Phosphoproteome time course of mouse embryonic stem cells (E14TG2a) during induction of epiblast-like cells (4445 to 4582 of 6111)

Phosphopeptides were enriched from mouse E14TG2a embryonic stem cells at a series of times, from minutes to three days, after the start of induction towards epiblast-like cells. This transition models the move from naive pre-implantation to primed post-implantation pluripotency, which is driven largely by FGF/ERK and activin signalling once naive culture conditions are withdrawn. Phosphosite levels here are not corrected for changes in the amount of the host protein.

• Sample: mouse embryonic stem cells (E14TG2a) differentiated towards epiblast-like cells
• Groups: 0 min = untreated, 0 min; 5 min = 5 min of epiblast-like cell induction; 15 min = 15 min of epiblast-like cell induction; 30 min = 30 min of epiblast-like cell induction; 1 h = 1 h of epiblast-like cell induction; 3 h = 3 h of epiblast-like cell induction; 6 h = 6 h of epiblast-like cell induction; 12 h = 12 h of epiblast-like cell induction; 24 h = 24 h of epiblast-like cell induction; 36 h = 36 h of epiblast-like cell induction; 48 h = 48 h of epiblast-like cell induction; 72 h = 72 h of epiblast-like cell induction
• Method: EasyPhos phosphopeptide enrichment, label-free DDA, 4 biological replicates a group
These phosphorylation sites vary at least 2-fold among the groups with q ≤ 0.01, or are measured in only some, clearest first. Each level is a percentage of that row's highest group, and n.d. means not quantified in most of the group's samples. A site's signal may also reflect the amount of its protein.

gene,site,accession,protein_name,0 min,5 min,15 min,30 min,1 h,3 h,6 h,12 h,24 h,36 h,48 h,72 h
Otud5,S64,Q3U2S4,OTU domain-containing protein 5,43,34,31,43,47,38,60,51,47,59,60,100
Zdhhc5,S458,Q8VDZ4,Palmitoyltransferase ZDHHC5,100,n.d.,40,n.d.,23,n.d.,76,67,60,40,n.d.,n.d.
Scaf11,S821,E9PZM7,SR-related CTD-associated factor 11,43,46,38,33,36,45,47,70,75,79,100,61
Pcm1,S119,Q9R0L6,Pericentriolar material 1 protein,100,41,23,26,33,57,46,65,37,32,37,49
Dvl1,S676,P51141,Segment polarity protein dishevelled homolog DVL-1,54,23,n.d.,35,46,n.d.,n.d.,37,73,100,94,96
Anks1a,Y472,P59672,Ankyrin repeat and SAM domain-containing protein 1A,n.d.,52,41,100,73,n.d.,n.d.,n.d.,n.d.,n.d.,n.d.,n.d.
Fam193b,S764,Q3U2K0,Protein FAM193B,100,61,63,54,61,33,40,44,82,75,51,25
Ptpn21,S577,Q62136,Tyrosine-protein phosphatase non-receptor type 21,43,44,34,34,36,24,43,42,41,37,44,100
Usp36,S841,B1AQJ2,Ubiquitin carboxyl-terminal hydrolase 36,n.d.,n.d.,23,n.d.,27,38,60,n.d.,61,100,68,36
Hdac6,S21,Q9Z2V5,Protein deacetylase HDAC6,77,96,85,100,92,76,58,45,73,69,70,40
Cacna1a,S2078,P97445,Voltage-dependent P/Q-type calcium channel subunit alpha-1A,n.d.,31,39,n.d.,33,37,n.d.,36,n.d.,100,98,75
Fryl,S1979,F8VQ05,FRY like transcription coactivator,100,90,49,41,38,34,35,n.d.,n.d.,n.d.,29,n.d.
Fam13c,S405 and/or S406,Q9DBR2,Protein FAM13C,n.d.,n.d.,n.d.,n.d.,n.d.,26,n.d.,n.d.,53,39,65,100
Yap1,S261,P46938,Transcriptional coactivator YAP1,58,40,43,27,41,45,48,50,82,100,82,47
Thrap3,S253,Q569Z6,Thyroid hormone receptor-associated protein 3,76,88,89,100,89,54,49,45,50,69,54,69
Dync1li2,S446,Q6PDL0,Cytoplasmic dynein 1 light intermediate chain 2,79,92,79,48,75,79,87,40,99,100,39,31
Cdan1,S270,Q8CC12,Codanin-1,98,65,n.d.,73,n.d.,45,40,73,94,100,91,n.d.
Scrib,T812,Q80U72,Protein scribble homolog,n.d.,71,85,100,58,n.d.,n.d.,n.d.,n.d.,29,n.d.,n.d.
Fxr1,S493,Q61584,RNA-binding protein FXR1,56,85,100,n.d.,n.d.,22,n.d.,n.d.,n.d.,25,n.d.,n.d.
Mcm10,S247,Q0VBD2,Protein MCM10 homolog,63,38,26,n.d.,65,60,53,78,100,98,n.d.,44
Ankrd17,S2043,Q99NH0,Ankyrin repeat domain-containing protein 17,68,53,34,53,58,75,87,95,62,71,96,100
Klhdc7a,S350,A2APT9,Kelch domain-containing protein 7A,n.d.,36,32,33,13,56,95,73,42,100,48,55
Fam83d,S454,Q9D7I8,Protein FAM83D,n.d.,38,41,49,60,52,61,65,100,68,35,27
Mideas,T620,E9Q2I4,Mitotic deacetylase associated SANT domain protein,77,100,60,34,n.d.,n.d.,n.d.,n.d.,n.d.,n.d.,n.d.,n.d.
Rbbp6,S1699,P97868,E3 ubiquitin-protein ligase RBBP6,45,38,31,52,59,68,67,73,65,94,100,96
Arhgap21,S1848,Q6DFV3,Rho GTPase-activating protein 21,30,45,48,52,68,62,83,92,100,55,39,n.d.
Ube2o,S833,Q6ZPJ3,(E3-independent) E2 ubiquitin-conjugating enzyme UBE2O,100,59,46,46,33,30,29,35,59,65,60,33
Fnbp4,S435,Q6ZQ03,Formin-binding protein 4,74,49,37,26,55,67,100,91,66,62,81,78
Ddx50,S85,Q99MJ9,ATP-dependent RNA helicase DDX50,38,49,53,60,32,37,22,30,93,100,44,36
Srf,S220,Q9JM73,Serum response factor,n.d.,n.d.,29,39,n.d.,n.d.,39,31,44,62,75,100
Talpid3,S333,E9PV87,Protein TALPID3,n.d.,100,82,76,65,43,n.d.,n.d.,28,n.d.,n.d.,36
U2surp,S244,Q6NV83,U2 snRNP-associated SURP motif-containing protein,n.d.,31,27,36,n.d.,52,51,63,68,100,67,54
Cpap,S720,Q569L8,Centrosomal P4.1-associated protein,74,58,42,40,n.d.,48,65,83,91,100,81,87
Map4,S254,P27546,Microtubule-associated protein 4,69,89,76,97,100,72,57,46,58,47,49,34
Stim1,S575,P70302,Stromal interaction molecule 1,100,77,42,49,40,30,40,30,38,47,68,58
Arfgef2,S227,A2A5R2,Brefeldin A-inhibited guanine nucleotide-exchange protein 2,100,71,67,48,69,70,55,43,52,41,34,36
Wdr7,S1153,Q920I9,WD repeat-containing protein 7,68,100,84,69,82,84,53,55,50,43,30,n.d.
Copa,S173,Q8CIE6,Coatomer subunit alpha,45,48,52,68,76,100,95,60,60,56,65,61
Smtnl2,S138,Q8CI12,Smoothelin-like protein 2,23,66,72,100,66,24,n.d.,n.d.,n.d.,n.d.,n.d.,n.d.
Slk,S643 and/or S647,O54988,STE20-like serine/threonine-protein kinase,n.d.,n.d.,n.d.,n.d.,n.d.,n.d.,51,100,85,n.d.,29,58
Heatr5a,S2030,Q5PRF0,HEAT repeat-containing protein 5A,100,96,79,n.d.,34,24,n.d.,n.d.,n.d.,55,44,66
Atg2b,S379,Q80XK6,Autophagy-related protein 2 homolog B,n.d.,72,90,100,25,50,n.d.,n.d.,n.d.,66,n.d.,n.d.
Hmga1,T53,P17095,High mobility group protein HMG-I/HMG-Y,55,43,40,30,41,50,55,38,63,90,95,100
Rapgef2,S930,Q8CHG7,Rap guanine nucleotide exchange factor 2,54,38,22,56,44,34,64,100,84,66,41,22
Srrm2,S911,Q8BTI8,Serine/arginine repetitive matrix protein 2,25,n.d.,n.d.,n.d.,n.d.,52,76,100,74,76,91,52
Ammecr1l,S74,Q8JZZ6,AMMECR1-like protein,n.d.,96,n.d.,93,100,n.d.,n.d.,23,n.d.,34,n.d.,n.d.
Arid4a,S1080,F8VPQ2,AT-rich interactive domain-containing protein 4A,50,36,37,n.d.,34,54,58,47,97,100,60,48
Kmt2d,T4388,Q6PDK2,Histone-lysine N-methyltransferase 2D,100,47,80,49,84,51,38,44,30,n.d.,27,48
Cables1,S251 and/or S252,Q9ESJ1,CDK5 and ABL1 enzyme substrate 1,n.d.,100,68,59,n.d.,35,n.d.,n.d.,n.d.,n.d.,n.d.,n.d.
Dvl1,T674,P51141,Segment polarity protein dishevelled homolog DVL-1,52,22,n.d.,34,44,n.d.,n.d.,36,71,96,95,100
Tra2a,T24,Q6PFR5,Transformer-2 protein homolog alpha,31,71,67,81,89,99,100,61,47,66,63,45
Sp4,S768,Q62445,Transcription factor Sp4,33,40,46,n.d.,n.d.,31,28,32,27,n.d.,55,100
Ildr2,S636,B5TVM2,Immunoglobulin-like domain-containing receptor 2,34,26,39,29,54,46,100,30,49,60,49,54
Prkcd,S652,P28867,Protein kinase C delta type,76,78,64,46,53,67,45,35,44,69,100,25
Atad2,S780,Q8CDM1,ATPase family AAA domain-containing protein 2,74,90,80,84,85,100,93,85,77,53,44,55
Fam117a,S403,Q7TNF9,Protein FAM117A,100,27,57,40,35,n.d.,12,21,28,n.d.,n.d.,n.d.
Mdc1,S929,Q5PSV9,Mediator of DNA damage checkpoint protein 1,39,67,76,78,63,55,54,53,59,100,75,54
Spag1,S351 and/or S359,Q80ZX8,Sperm-associated antigen 1,n.d.,17,n.d.,n.d.,n.d.,22,39,84,100,90,58,41
Dcp1a,S200,Q91YD3,mRNA-decapping enzyme 1A,59,n.d.,n.d.,n.d.,100,74,33,30,n.d.,39,58,9
Tsnax,T165,Q9QZE7,Translin-associated protein X,30,43,49,70,89,100,86,56,42,35,30,52
Jarid2,S75,Q62315,Protein Jumonji,51,64,69,83,67,42,68,100,93,64,69,36
Nedd4l,S477,Q8CFI0,E3 ubiquitin-protein ligase NEDD4-like,62,57,54,63,55,44,52,86,100,94,37,25
Prpf31,S450,Q8CCF0,U4/U6 small nuclear ribonucleoprotein Prp31,n.d.,100,100,72,61,51,58,46,65,45,51,31
Kdm2a,S731,P59997,Lysine-specific demethylase 2A,54,53,42,62,32,37,25,52,69,99,100,50
Mllt1,S259,Q9ERL0,Btk-PH-domain binding protein,31,39,29,80,87,73,67,58,66,54,100,70
Prp4k,S24,Q61136,Serine/threonine-protein kinase PRP4 homolog,27,54,46,100,84,70,60,88,66,78,76,71
Cops3,S410,O88543,COP9 signalosome complex subunit 3,n.d.,39,27,32,n.d.,39,33,53,46,45,100,72
Nup153,S527,E9Q3G8,Nuclear pore complex protein Nup153,65,55,63,26,31,43,65,51,72,100,53,53
Pja1,T231,O55176,E3 ubiquitin-protein ligase Praja-1,82,65,52,83,74,56,63,94,100,54,36,56
Kmt2d,S3460,Q6PDK2,Histone-lysine N-methyltransferase 2D,98,89,100,n.d.,61,70,43,33,57,71,25,54
Phka2,S729,Q8BWJ3,"Phosphorylase b kinase regulatory subunit alpha, liver isoform",96,100,62,41,25,n.d.,n.d.,n.d.,27,n.d.,n.d.,n.d.
Rpl13,T107,P47963,Large ribosomal subunit protein eL13,37,36,30,n.d.,n.d.,34,40,35,38,55,93,100
Plekha7,S469,Q3UIL6,Pleckstrin homology domain-containing family A member 7,100,43,33,n.d.,n.d.,42,48,65,70,54,63,74
Raf1,S29,Q99N57,RAF proto-oncogene serine/threonine-protein kinase,n.d.,100,77,79,63,n.d.,n.d.,n.d.,n.d.,35,n.d.,n.d.
Uri1,S440,Q3TLD5,Unconventional prefoldin RPB5 interactor,34,100,85,70,57,90,69,n.d.,9,15,n.d.,24
Skic2,S221,Q6NZR5,Superkiller complex protein 2,100,79,75,76,76,54,61,51,52,37,46,49
Oser1,S82,Q9D722,Oxidative stress-responsive serine-rich protein 1,50,29,43,32,73,66,69,100,88,92,53,78
Map2k2,S295,Q63932,Dual specificity mitogen-activated protein kinase kinase 2,46,35,27,74,100,43,32,29,28,43,28,22
Mypn,S678,Q5DTJ9,Myopalladin,n.d.,76,68,76,100,74,34,n.d.,n.d.,n.d.,n.d.,n.d.
Arhgap32,S852,Q811P8,Rho GTPase-activating protein 32,n.d.,n.d.,27,n.d.,44,54,80,100,79,34,25,37
Atn1,S107,O35126,Atrophin-1,86,85,75,61,100,90,80,64,49,33,29,32
Hirip3,S575,Q8BLH7,HIRA-interacting protein 3,63,51,48,69,61,51,53,59,92,100,97,73
Kif13b,S1705,E9Q4K7,Kinesin-like protein,99,36,76,100,97,92,62,64,83,51,52,23
Fkbp15,S1159,Q6P9Q6,FK506-binding protein 15,97,84,100,92,82,86,76,81,76,49,42,33
Sh3bp1,S257,P55194,SH3 domain-binding protein 1,58,86,76,100,86,50,55,51,34,30,35,34
Tbc1d1,T590,Q60949,TBC1 domain family member 1,47,58,24,43,50,59,68,100,60,67,56,n.d.
Usp35,S929,M0QWN7,Ubiquitin carboxyl-terminal hydrolase,n.d.,74,84,86,100,69,51,26,49,49,44,52
Fryl,S1982,F8VQ05,FRY like transcription coactivator,100,90,49,41,38,34,38,n.d.,n.d.,n.d.,29,n.d.
Kat6b,S1140,Q8BRB7,Histone acetyltransferase KAT6B,100,80,57,36,52,62,48,42,32,25,n.d.,n.d.
Pi4ka,S260,E9Q3L2,Phosphatidylinositol 4-kinase alpha,71,79,67,100,57,75,58,71,43,39,30,42
Myo10,S964,F8VQB6,Unconventional myosin-X,89,80,83,58,100,68,32,41,40,54,37,25
Ulk1,T327,O70405,Serine/threonine-protein kinase ULK1,64,n.d.,n.d.,72,96,100,73,75,n.d.,n.d.,n.d.,26
Rif1,S387,Q6PR54,Telomere-associated protein RIF1,63,73,65,46,46,55,71,52,79,100,63,49
Lig1,S191,P37913,DNA ligase 1,48,44,41,64,51,48,46,55,92,91,100,59
Ahctf1,S1792,Q8CJF7,Protein ELYS,45,42,51,55,59,65,75,59,83,100,80,71
Acss2,S263,Q9QXG4,"Acetyl-coenzyme A synthetase, cytoplasmic",100,86,82,75,51,71,89,100,88,67,57,34
Fblim1,S193,Q71FD7,Filamin-binding LIM protein 1,100,63,66,82,67,90,95,77,51,45,n.d.,25
Smtnl2,S213,Q8CI12,Smoothelin-like protein 2,27,24,32,30,100,87,15,9,6,n.d.,n.d.,n.d.
Serbp1,S53,Q9CY58,SERPINE1 mRNA-binding protein 1,40,30,n.d.,40,44,41,54,63,78,100,100,71
Nop56,S566,Q9D6Z1,Nucleolar protein 56,27,42,57,25,44,53,72,49,84,100,67,63
Plekha1,S177,Q8BUL6,Pleckstrin homology domain-containing family A member 1,n.d.,n.d.,n.d.,n.d.,n.d.,n.d.,n.d.,n.d.,n.d.,34,78,100
Scaf8,S273,Q6DID3,SR-related and CTD-associated factor 8,n.d.,13,n.d.,23,n.d.,n.d.,n.d.,18,75,9,54,100
Lrch1,S518,P62046,Leucine-rich repeat and calponin homology domain-containing protein 1,56,79,77,98,97,100,91,72,81,51,41,43
Zfc3h1,S952,B2RT41,"Zinc finger, C3H1-type containing",56,61,35,56,65,72,95,94,81,61,85,100
Pxn,S340,Q8VI36,Paxillin,66,54,28,76,51,42,67,100,64,59,30,25
Dnttip2,S133,Q8R2M2,Deoxynucleotidyltransferase terminal-interacting protein 2,66,74,82,65,35,43,62,55,38,45,77,100
Scaf4,S1167,Q7TSH6,SR-related and CTD-associated factor 4,52,47,46,62,62,81,87,100,64,93,98,94
Nefm,S545,P08553,Neurofilament medium polypeptide,n.d.,22,23,34,n.d.,37,100,84,38,n.d.,n.d.,n.d.
Tcof1,S1073,O08784,Treacle protein,63,32,38,37,25,33,36,100,n.d.,23,87,84
Git1,S605,Q68FF6,ARF GTPase-activating protein GIT1,30,64,60,93,100,59,53,58,54,65,51,49
Mast2,S1341,E9Q1Q1,Microtubule-associated serine/threonine-protein kinase 2,100,58,54,40,19,n.d.,n.d.,n.d.,17,21,n.d.,n.d.
Jmjd1c,S996,Q69ZK6,Probable JmjC domain-containing histone demethylation protein 2C,34,34,50,64,44,37,49,61,74,100,79,86
Pabir1,S273,Q9DB52,P2R1A-PPP2R2A-interacting phosphatase regulator 1,27,59,100,56,35,22,22,21,29,n.d.,n.d.,n.d.
Retreg3,S435,Q9CQV4,Reticulophagy regulator 3,50,29,25,44,56,75,100,87,54,55,51,47
Ptk2b,S375,Q9QVP9,Protein-tyrosine kinase 2-beta,n.d.,44,29,n.d.,n.d.,n.d.,25,59,77,100,55,66
Eif5b,S187,Q05D44,Eukaryotic translation initiation factor 5B,83,67,37,48,36,40,63,91,92,100,91,76
Nsd1,S703,O88491,Histone-lysine N-methyltransferase,n.d.,n.d.,n.d.,n.d.,n.d.,28,n.d.,n.d.,80,100,46,n.d.
Stk3,S316,Q9JI10,Serine/threonine-protein kinase 3,60,66,58,50,36,31,37,48,49,52,65,100
Plk1,T210,Q07832,Serine/threonine-protein kinase PLK1,63,58,56,44,29,53,70,42,85,100,66,43
Ndrg3,S334,Q9QYF9,Protein NDRG3,88,83,86,100,72,40,46,52,35,46,31,32
Thrap3,S240,Q569Z6,Thyroid hormone receptor-associated protein 3,60,51,39,47,36,34,44,49,47,62,100,94
Ankrd17,S2037,Q99NH0,Ankyrin repeat domain-containing protein 17,93,n.d.,n.d.,18,75,100,54,67,90,66,52,74
Axin2,S73,O88566,Axin-2,n.d.,29,51,73,100,34,n.d.,n.d.,n.d.,n.d.,n.d.,n.d.
Rbm25,S698,B2RY56,RNA-binding protein 25,77,89,100,90,59,39,40,39,39,31,43,46
Rpp25,S157,Q91WE3,Ribonuclease P protein subunit p25,n.d.,55,69,85,100,61,67,62,44,33,40,37
Nup35,T24,Q8R4R6,Nucleoporin NUP35,51,52,59,39,27,44,64,42,72,100,85,61
Fam83h,S937,Q148V8,Protein FAM83H,48,n.d.,26,45,n.d.,52,52,50,77,100,n.d.,94
Prp4k,S33,Q61136,Serine/threonine-protein kinase PRP4 homolog,30,62,33,55,83,94,82,100,81,97,89,86
Zc3h18,S75,Q0P678,Zinc finger CCCH domain-containing protein 18,36,38,59,65,70,56,50,48,41,52,97,100
Otud5,S177,Q3U2S4,OTU domain-containing protein 5,n.d.,40,34,n.d.,33,66,80,74,72,80,94,100
Akap1,S378,O08715,"A-kinase anchor protein 1, mitochondrial",98,81,88,100,86,69,68,24,n.d.,n.d.,n.d.,n.d.
Fxr1,S641,Q61584,RNA-binding protein FXR1,65,100,76,67,87,69,42,34,24,33,33,24
Rif1,S1387,Q6PR54,Telomere-associated protein RIF1,32,100,91,46,30,29,33,61,52,42,62,35
Dnttip2,S140,Q8R2M2,Deoxynucleotidyltransferase terminal-interacting protein 2,66,73,84,69,37,47,63,57,36,37,72,100
5031439G07Rik,S268,Q3UE31,Uncharacterized protein KIAA0930 homolog,49,n.d.,n.d.,41,n.d.,52,60,47,n.d.,37,68,100
Srrm1,S476,Q52KI8,Serine/arginine repetitive matrix protein 1,74,75,100,35,34,59,79,49,62,95,74,66
Kmt2d,S1627,Q6PDK2,Histone-lysine N-methyltransferase 2D,100,78,63,73,65,82,63,60,54,43,48,58
Pecam1,S658,Q08481,Platelet endothelial cell adhesion molecule,100,91,87,60,62,30,43,n.d.,56,33,n.d.,n.d.